# Intracellular polar metabolites and lipids of Sinorhizobium meliloti strains lacking pSymA and/or pSymB in M9-sucrose (HILIC positive mode)

Sinorhizobium meliloti, the nitrogen-fixing symbiont of alfalfa, carries a chromosome plus two large replicons, the pSymA megaplasmid and the pSymB chromid, which together hold nearly half the genome. Wild-type Rm2011 and derivatives cured of pSymA, pSymB or both were grown in M9 minimal medium with sucrose. Cells were sampled at five points spanning exponential and stationary growth, and their polar extracts were profiled by HILIC LC-MS. Strains lacking pSymB carry a few essential pSymB genes (a tRNA-Arg and the engA operon) moved onto the chromosome.

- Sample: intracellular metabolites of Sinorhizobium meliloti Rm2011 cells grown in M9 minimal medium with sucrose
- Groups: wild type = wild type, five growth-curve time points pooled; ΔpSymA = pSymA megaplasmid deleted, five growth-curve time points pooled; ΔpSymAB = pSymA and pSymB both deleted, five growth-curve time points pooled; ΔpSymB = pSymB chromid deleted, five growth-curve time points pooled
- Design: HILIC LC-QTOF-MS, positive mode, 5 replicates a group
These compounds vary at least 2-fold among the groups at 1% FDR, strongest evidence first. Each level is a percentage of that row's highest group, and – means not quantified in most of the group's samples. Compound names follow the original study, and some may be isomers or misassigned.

compound,wild type,ΔpSymA,ΔpSymAB,ΔpSymB
PC 35:2,29,15,60,100
Leucine,23,20,77,100
Glutamic acid,36,100,56,36
PC 38:2,33,15,58,100
Maltose,17,15,45,100
Diadenosine,22,24,52,100
PC 37:2,34,26,83,100
Homoserine lactone,41,100,69,45
Guanine,16,16,100,62
Pantothenic acid,100,56,27,34
PC 35:0,42,34,100,95
N-Acetyldiaminobutyrate,28,84,100,39
2'-Deoxyadenosine,31,37,100,67
Glutathione,30,94,100,40
Adenosine,37,36,100,62
Lysine,36,49,100,91
CAR 2:0,47,100,47,54
Galactonic acid lactone,37,73,100,50
Glutamine,34,91,100,54
Proline,55,100,63,41
S-Adenosylhomocysteine,44,100,65,51

Maltose, leucine and several phosphatidylcholine species are highest in the strain lacking pSymB and elevated in the double-cured strain. Pantothenic acid is highest in wild type. Each strain's values average over exponential and stationary phases, so phase-specific differences are blended.